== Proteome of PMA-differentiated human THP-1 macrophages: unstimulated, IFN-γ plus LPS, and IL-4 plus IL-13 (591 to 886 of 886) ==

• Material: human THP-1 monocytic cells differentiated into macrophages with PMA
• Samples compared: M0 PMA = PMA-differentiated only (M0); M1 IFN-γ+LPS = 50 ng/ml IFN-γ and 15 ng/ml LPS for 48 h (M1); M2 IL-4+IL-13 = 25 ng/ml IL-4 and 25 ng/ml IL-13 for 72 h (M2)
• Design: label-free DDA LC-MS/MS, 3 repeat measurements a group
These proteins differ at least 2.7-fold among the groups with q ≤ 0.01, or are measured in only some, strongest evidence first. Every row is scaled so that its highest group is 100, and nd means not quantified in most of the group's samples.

gene,description,M0 PMA,M1 IFN-γ+LPS,M2 IL-4+IL-13
RAB9A,Ras-related protein Rab-9A,28,100,81
PLGRKT,Plasminogen receptor (KT),32,100,76
PRCC,Proline-rich protein PRCC,100,41,27
GATAD2B,Transcriptional repressor p66-beta,100,40,29
GALNT2,Polypeptide N-acetylgalactosaminyltransferase 2,37,100,99
TRIT1,tRNA dimethylallyltransferase,100,18,19
SLC12A6,Solute carrier family 12 member 6,30,70,100
RAB4B,Ras-related protein Rab-4B,31,100,48
APBB1IP,Amyloid beta A4 precursor protein-binding family B member 1-interacting protein,100,34,80
TRMT112,Multifunctional methyltransferase subunit TRM112-like protein,100,55,36
GABARAPL2,Gamma-aminobutyric acid receptor-associated protein-like 2,100,37,81
HMGN5,High mobility group nucleosome-binding domain-containing protein 5,100,23,21
CYTH4,Cytohesin-4,100,32,70
ARL2BP,ADP-ribosylation factor-like protein 2-binding protein,100,26,32
RGS1,Regulator of G-protein signaling 1,100,26,27
IWS1,Protein IWS1 homolog,100,56,24
NECTIN2,Nectin-2,55,100,32
KPNA2,Importin subunit alpha-1,100,28,20
CLCN7,H(+)/Cl(-) exchange transporter 7,31,66,100
DLGAP4,Disks large-associated protein 4,25,60,100
UNC93B1,Protein unc-93 homolog B1,89,100,31
GOLT1B,Vesicle transport protein GOT1B,29,100,90
RSF1,Remodeling and spacing factor 1,100,73,25
RECQL,ATP-dependent DNA helicase Q1,36,78,100
DNAJB1,DnaJ homolog subfamily B member 1,100,37,60
SORBS3,Vinexin,100,15,15
DCTPP1,dCTP pyrophosphatase 1,100,35,27
GTF2F2,General transcription factor IIF subunit 2,100,31,38
DERPC,Decreased expression in renal and prostate cancer protein,100,31,23
SIGLEC1,Sialoadhesin,18,100,14
PPWD1,Peptidylprolyl isomerase domain and WD repeat-containing protein 1,100,64,27
ATP13A3,Polyamine-transporting ATPase 13A3,41,30,100
MAD1L1,Mitotic spindle assembly checkpoint protein MAD1,34,100,29
COQ5,"2-methoxy-6-polyprenyl-1,4-benzoquinol methylase, mitochondrial",100,30,24
BOP1,Ribosome biogenesis protein BOP1,100,30,42
GAK,Cyclin-G-associated kinase,46,100,34
MAPK3,Mitogen-activated protein kinase 3,27,100,89
BCCIP,BRCA2 and CDKN1A-interacting protein,100,35,38
BRAT1,Integrator complex assembly factor BRAT1,100,14,20
SPC25,Kinetochore protein Spc25,100,43,17
FIP1L1,Pre-mRNA 3'-end-processing factor FIP1,100,33,44
POLR2I,DNA-directed RNA polymerase II subunit RPB9,100,27,nd
CWC27,Spliceosome-associated protein CWC27 homolog,100,38,22
PHF5A,PHD finger-like domain-containing protein 5A,100,34,48
FHL1,Four and a half LIM domains protein 1,21,22,100
TRIR,Telomerase RNA component interacting RNase,100,37,27
GOLIM4,Golgi integral membrane protein 4,100,22,32
MAN2C1,Alpha-mannosidase 2C1,21,61,100
ATP6AP2,Renin receptor,100,37,90
SMS,Spermine synthase,37,85,100
NAA25,"N-alpha-acetyltransferase 25, NatB auxiliary subunit",32,61,100
FLI1,Friend leukemia integration 1 transcription factor,100,16,25
RIPK1,Receptor-interacting serine/threonine-protein kinase 1,21,100,49
SKP1,S-phase kinase-associated protein 1,100,52,36
FAM83H,Protein FAM83H,32,61,100
MAFG,Transcription factor MafG,100,45,21
YIF1A,Protein YIF1A,22,100,60
HMGN1,Non-histone chromosomal protein HMG-14,100,23,nd
POU2F1,"POU domain, class 2, transcription factor 1",100,59,21
RBM22,Pre-mRNA-splicing factor RBM22,100,72,34
GLRX5,"Glutaredoxin-related protein 5, mitochondrial",59,33,100
RRAS,Ras-related protein R-Ras,36,100,71
TPD52,Tumor protein D52,100,53,37
SRSF5,Serine/arginine-rich splicing factor 5,100,42,32
POLR2J,DNA-directed RNA polymerase II subunit RPB11-a,100,24,nd
DESI1,Desumoylating isopeptidase 1,37,100,29
DCK,Deoxycytidine kinase,100,58,37
PDS5A,Sister chromatid cohesion protein PDS5 homolog A,100,52,35
ADISSP,Adipose-secreted signaling protein,100,23,33
UNC119,Protein unc-119 homolog A,18,100,26
STK3,Serine/threonine-protein kinase 3,51,100,26
CCDC43,Coiled-coil domain-containing protein 43,100,29,89
SLC44A1,Choline transporter-like protein 1,100,50,15
DDX20,Probable ATP-dependent RNA helicase DDX20,100,23,76
DEF6,Differentially expressed in FDCP 6 homolog,100,36,31
CDIPT,CDP-diacylglycerol--inositol 3-phosphatidyltransferase,34,89,100
TMEM30A,Cell cycle control protein 50A,100,29,99
DDX23,Probable ATP-dependent RNA helicase DDX23,100,33,33
BRD8,Bromodomain-containing protein 8,100,30,25
ATG4B,Cysteine protease ATG4B,100,23,83
DDX42,ATP-dependent RNA helicase DDX42,100,33,40
ARL8A,ADP-ribosylation factor-like protein 8A,36,74,100
ARHGEF11,Rho guanine nucleotide exchange factor 11,30,100,18
LIMD2,LIM domain-containing protein 2,100,31,nd
RNF213,E3 ubiquitin-protein ligase RNF213,66,100,37
NOP16,Nucleolar protein 16,100,25,59
WDR70,WD repeat-containing protein 70,100,19,nd
CALCOCO2,Calcium-binding and coiled-coil domain-containing protein 2,41,100,24
MECP2,Methyl-CpG-binding protein 2,35,100,93
CYP51A1,Lanosterol 14-alpha demethylase,100,36,36
LANCL1,Glutathione S-transferase LANCL1,100,33,40
RNASEL,2-5A-dependent ribonuclease,19,100,28
CMTR1,Cap-specific mRNA (nucleoside-2'-O-)-methyltransferase 1,43,100,17
EHMT1,Histone-lysine N-methyltransferase EHMT1,100,25,nd
NCAPH,Condensin complex subunit 2,100,43,32
PEDS1,Plasmanylethanolamine desaturase 1,28,84,100
SNUPN,Snurportin-1,100,25,nd
NIFK,MKI67 FHA domain-interacting nucleolar phosphoprotein,100,31,49
LAIR1,Leukocyte-associated immunoglobulin-like receptor 1,100,74,37
IRF2BPL,Probable E3 ubiquitin-protein ligase IRF2BPL,31,100,43
ANAPC7,Anaphase-promoting complex subunit 7,100,26,nd
HEATR1,HEAT repeat-containing protein 1,100,27,96
HERC6,Probable E3 ubiquitin-protein ligase HERC6,34,100,66
ARMC8,Armadillo repeat-containing protein 8,23,99,100
SLC2A5,"Solute carrier family 2, facilitated glucose transporter member 5",100,29,nd
ISOC2,Isochorismatase domain-containing protein 2,33,74,100
TNFAIP8L2,Tumor necrosis factor alpha-induced protein 8-like protein 2,100,84,35
ABCB1,ATP-dependent translocase ABCB1,28,53,100
LGALS8,Galectin-8,57,100,36
U2SURP,U2 snRNP-associated SURP motif-containing protein,100,36,33
GDI1,Rab GDP dissociation inhibitor alpha,36,96,100
DHX38,Pre-mRNA-splicing factor ATP-dependent RNA helicase PRP16,100,24,30
USP8,Ubiquitin carboxyl-terminal hydrolase 8,100,25,61
PMVK,Phosphomevalonate kinase,100,27,33
CWC22,Pre-mRNA-splicing factor CWC22 homolog,100,29,31
ARF5,ADP-ribosylation factor 5,100,33,37
HOMER1,Homer protein homolog 1,29,81,100
EHBP1L1,EH domain-binding protein 1-like protein 1,42,100,30
TMEM128,Transmembrane protein 128,100,60,23
AASDHPPT,L-aminoadipate-semialdehyde dehydrogenase-phosphopantetheinyl transferase,100,33,57
SCAF1,"Splicing factor, arginine/serine-rich 19",100,29,24
TYROBP,TYRO protein tyrosine kinase-binding protein,53,100,36
DBR1,Lariat debranching enzyme,100,40,18
RPAP3,RNA polymerase II-associated protein 3,100,47,32
MGAT2,"Alpha-1,6-mannosyl-glycoprotein 2-beta-N-acetylglucosaminyltransferase",100,56,27
CHMP1B,Charged multivesicular body protein 1b,30,61,100
DPAGT1,UDP-N-acetylglucosamine--dolichyl-phosphate N-acetylglucosaminephosphotransferase,24,100,75
ZNF638,Zinc finger protein 638,100,35,28
CREG1,Protein CREG1,67,100,27
TTC4,Tetratricopeptide repeat protein 4,100,44,21
SLC25A40,Mitochondrial glutathione transporter SLC25A40,24,100,90
DIMT1,Dimethyladenosine transferase,100,41,21
CARD19,Caspase recruitment domain-containing protein 19,33,89,100
XAB2,Pre-mRNA-splicing factor SYF1,100,34,20
DYNLT1,Dynein light chain Tctex-type 1,35,100,82
SCAF8,SR-related and CTD-associated factor 8,100,38,37
DAP,Death-associated protein 1,30,41,100
SUPT4H1,Transcription elongation factor SPT4,100,44,36
IRAG2,"Inositol 1,4,5-triphosphate receptor associated 2",100,30,33
LEO1,RNA polymerase-associated protein LEO1,100,41,32
B4GALT1,"Beta-1,4-galactosyltransferase 1",29,100,48
TMOD3,Tropomodulin-3,37,100,43
FOXJ3,Forkhead box protein J3,100,20,41
PPP1R12A,Protein phosphatase 1 regulatory subunit 12A,42,100,23
POLR1D,DNA-directed RNA polymerases I and III subunit RPAC2,100,43,26
TXNIP,Thioredoxin-interacting protein,23,100,nd
CTSH,Pro-cathepsin H,22,35,100
IREB2,Iron-responsive element-binding protein 2,71,100,28
DCUN1D5,DCN1-like protein 5,100,30,43
DENND3,DENN domain-containing protein 3,100,30,20
PWP1,Periodic tryptophan protein 1 homolog,100,29,39
ACTR1B,Beta-centractin,23,44,100
RPA1,Replication protein A 70 kDa DNA-binding subunit,100,44,36
ZFAND6,AN1-type zinc finger protein 6,100,61,29
PAF1,RNA polymerase II-associated factor 1 homolog,100,62,34
SDC2,Syndecan-2,32,63,100
GOT1,"Aspartate aminotransferase, cytoplasmic",45,32,100
CCDC86,Coiled-coil domain-containing protein 86,100,31,53
SPATA20,Spermatogenesis-associated protein 20,34,100,53
PEF1,Peflin,35,78,100
CETN2,Centrin-2,100,32,24
THOC7,THO complex subunit 7,100,30,46
SBNO1,Protein strawberry notch homolog 1,100,28,30
RAB7B,Ras-related protein Rab-7b,35,100,54
TBC1D23,TBC1 domain family member 23,29,75,100
TNFAIP8L3,Tumor necrosis factor alpha-induced protein 8-like protein 3,nd,32,100
RRP7A,Ribosomal RNA-processing protein 7 homolog A,73,29,100
SRA1,Steroid receptor RNA activator 1,100,23,51
WDR37,WD repeat-containing protein 37,100,26,27
FTH1,Ferritin heavy chain,100,95,33
SLC12A9,Solute carrier family 12 member 9,100,35,48
GHITM,Growth hormone-inducible transmembrane protein,32,26,100
SGK3,Serine/threonine-protein kinase Sgk3,100,39,34
PITHD1,PITH domain-containing protein 1,32,100,75
MIDEAS,Mitotic deacetylase-associated SANT domain protein,100,23,nd
PPIL4,Peptidyl-prolyl cis-trans isomerase-like 4,100,64,34
RIF1,Telomere-associated protein RIF1,100,28,nd
SMAD2,Mothers against decapentaplegic homolog 2,100,28,nd
ZC3H18,Zinc finger CCCH domain-containing protein 18,100,48,35
PWP2,Periodic tryptophan protein 2 homolog,100,29,63
POLR2F,"DNA-directed RNA polymerases I, II, and III subunit RPABC2",100,38,28
CASP8,Caspase-8,42,100,33
TMA16,Translation machinery-associated protein 16,100,24,37
ITGA2,Integrin alpha-2,26,100,30
TIGAR,"Fructose-2,6-bisphosphatase TIGAR",23,62,100
ALG2,"Alpha-1,3/1,6-mannosyltransferase ALG2",22,100,93
CRTC1,CREB-regulated transcription coactivator 1,41,100,22
ACP2,Lysosomal acid phosphatase,36,100,67
CEBPZ,CCAAT/enhancer-binding protein zeta,100,35,79
ZNF598,E3 ubiquitin-protein ligase ZNF598,100,32,93
SLX9,Ribosome biogenesis protein SLX9 homolog,100,28,35
LACC1,Purine nucleoside phosphorylase LACC1,61,100,36
INTS9,Integrator complex subunit 9,100,33,29
CACTIN,Splicing factor Cactin,29,76,100
POLR2E,"DNA-directed RNA polymerases I, II, and III subunit RPABC1",100,37,36
MFF,Mitochondrial fission factor,32,100,67
RRS1,Ribosome biogenesis regulatory protein homolog,100,36,69
TANK,TRAF family member-associated NF-kappa-B activator,28,100,54
RAB29,Ras-related protein Rab-7L1,30,100,69
PNPLA6,Patatin-like phospholipase domain-containing protein 6,37,60,100
NHERF1,Na(+)/H(+) exchange regulatory cofactor NHE-RF1,100,43,35
CEBPA,CCAAT/enhancer-binding protein alpha,26,nd,100
MAPRE3,Microtubule-associated protein RP/EB family member 3,25,84,100
TAPT1,Transmembrane anterior posterior transformation protein 1 homolog,26,80,100
FAHD2A,"Oxaloacetate tautomerase FAHD2A, mitochondrial",26,41,100
TBK1,Serine/threonine-protein kinase TBK1,32,100,77
AGPAT4,1-acyl-sn-glycerol-3-phosphate acyltransferase delta,nd,29,100
PTGR1,Prostaglandin reductase 1,34,79,100
SREK1,Splicing regulatory glutamine/lysine-rich protein 1,100,33,49
TIA1,Cytotoxic granule associated RNA binding protein TIA1,100,46,36
TAGLN3,Transgelin-3,37,73,100
HPS3,BLOC-2 complex member HPS3,nd,100,26
MVB12A,Multivesicular body subunit 12A,38,33,100
RAI14,Ankycorbin,31,100,39
FYCO1,FYVE and coiled-coil domain-containing protein 1,33,100,41
GOLPH3L,Golgi phosphoprotein 3-like,100,30,nd
RUNX3,Runt-related transcription factor 3,35,100,24
TDRD7,Tudor domain-containing protein 7,100,75,27
PXMP2,Peroxisomal membrane protein 2,100,58,34
PAIP1,Polyadenylate-binding protein-interacting protein 1,64,100,37
PRPF18,Pre-mRNA-splicing factor 18,100,37,29
SURF6,Surfeit locus protein 6,100,33,68
HMOX2,Heme oxygenase 2,36,100,95
SPNS1,Protein spinster homolog 1,58,32,100
PPP3CC,Serine/threonine-protein phosphatase 2B catalytic subunit gamma isoform,44,100,28
DNAJB12,DnaJ homolog subfamily B member 12,100,63,33
TRIP12,E3 ubiquitin-protein ligase TRIP12,100,69,36
L3HYPDH,Trans-3-hydroxy-L-proline dehydratase,37,96,100
MRPL40,Large ribosomal subunit protein mL40,100,28,64
NUP43,Nucleoporin Nup43,100,42,33
CCDC93,Coiled-coil domain-containing protein 93,100,34,78
MAK16,Protein MAK16 homolog,100,29,62
DNAAF5,Dynein axonemal assembly factor 5,100,30,86
RPA3,Replication protein A 14 kDa subunit,100,46,37
RAB27A,Ras-related protein Rab-27A,100,63,34
NTPCR,Cancer-related nucleoside-triphosphatase,100,30,33
MTF1,Metal regulatory transcription factor 1,93,100,30
CTPS2,CTP synthase 2,100,34,40
MZT2B,Mitotic-spindle organizing protein 2B,100,35,33
COIL,Coilin,100,28,nd
SMARCD2,SWI/SNF-related matrix-associated actin-dependent regulator of chromatin subfamily D member 2,100,39,33
COQ8A,"Atypical kinase COQ8A, mitochondrial",82,32,100
WDR33,pre-mRNA 3' end processing protein WDR33,100,31,31
RBCK1,RanBP-type and C3HC4-type zinc finger-containing protein 1,35,100,76
C1orf52,UPF0690 protein C1orf52,100,30,nd
TSSC4,U5 small nuclear ribonucleoprotein TSSC4,100,44,37
RBM26,RNA-binding protein 26,100,28,72
ALDH18A1,Delta-1-pyrroline-5-carboxylate synthase,100,53,35
RNF170,E3 ubiquitin-protein ligase RNF170,36,100,71
DPYD,Dihydropyrimidine dehydrogenase [NADP(+)],100,36,84
NADSYN1,Glutamine-dependent NAD(+) synthetase,36,100,60
MCM3AP,Germinal-center associated nuclear protein,32,77,100
MAFB,Transcription factor MafB,100,32,nd
MAEA,E3 ubiquitin-protein transferase MAEA,100,32,46
SYVN1,E3 ubiquitin-protein ligase synoviolin,34,54,100
FYTTD1,UAP56-interacting factor,72,100,31
IKZF1,DNA-binding protein Ikaros,100,47,29
ACSF3,"Malonate--CoA ligase ACSF3, mitochondrial",36,96,100
GOLGB1,Golgin subfamily B member 1,100,84,37
SYNE3,Nesprin-3,100,30,61
ARAP3,"Arf-GAP with Rho-GAP domain, ANK repeat and PH domain-containing protein 3",nd,31,100
FNDC3A,Fibronectin type-III domain-containing protein 3A,37,100,63
PHF3,PHD finger protein 3,100,36,34
MTHFS,5-formyltetrahydrofolate cyclo-ligase,32,100,82
SSNA1,Microtubule nucleation factor SSNA1,100,53,30
C11orf68,UPF0696 protein C11orf68,35,100,71
KLC4,Kinesin light chain 4,80,36,100
NUP58,Nucleoporin p58/p45,100,38,36
SELENOT,Thioredoxin reductase-like selenoprotein T,33,100,83
CLPX,"ATP-dependent clpX-like chaperone, mitochondrial",100,51,37
XRN1,5'-3' exoribonuclease 1,36,100,65
SMAD4,Mothers against decapentaplegic homolog 4,100,34,39
SSH3,Protein phosphatase Slingshot homolog 3,100,78,35
EXOSC3,Exosome complex component RRP40,100,35,45
PXK,PX domain-containing protein kinase-like protein,100,54,33
LSM14B,Protein LSM14 homolog B,73,100,32
NDUFAF4,NADH dehydrogenase [ubiquinone] 1 alpha subcomplex assembly factor 4,100,37,65
ASPSCR1,Tether containing UBX domain for GLUT4,100,34,48
SUPV3L1,"ATP-dependent RNA helicase SUPV3L1, mitochondrial",32,68,100
CLUH,Clustered mitochondria protein homolog,100,36,93
ZNF428,Zinc finger protein 428,100,33,nd
MRPL53,Large ribosomal subunit protein mL53,91,34,100
EHMT2,Histone-lysine N-methyltransferase EHMT2,100,37,nd
RBM33,RNA-binding protein 33,100,48,34
EXOSC2,Exosome complex component RRP4,98,100,35
TIMMDC1,"Complex I assembly factor TIMMDC1, mitochondrial",100,36,71
NACC1,Nucleus accumbens-associated protein 1,100,71,37
SPINT1,Kunitz-type protease inhibitor 1,37,100,100
PATJ,InaD-like protein,100,36,75
QRICH1,Transcriptional regulator QRICH1,100,37,42
COA7,Cytochrome c oxidase assembly factor 7,100,37,61
ACOT2,"Acyl-coenzyme A thioesterase 2, mitochondrial",37,100,86
ITGB3,Integrin beta-3,nd,69,100
HMGA2,High mobility group protein HMGI-C,nd,84,100
LAT,Linker for activation of T-cells family member 1,nd,100,88
CD274,Programmed cell death 1 ligand 1,nd,100,nd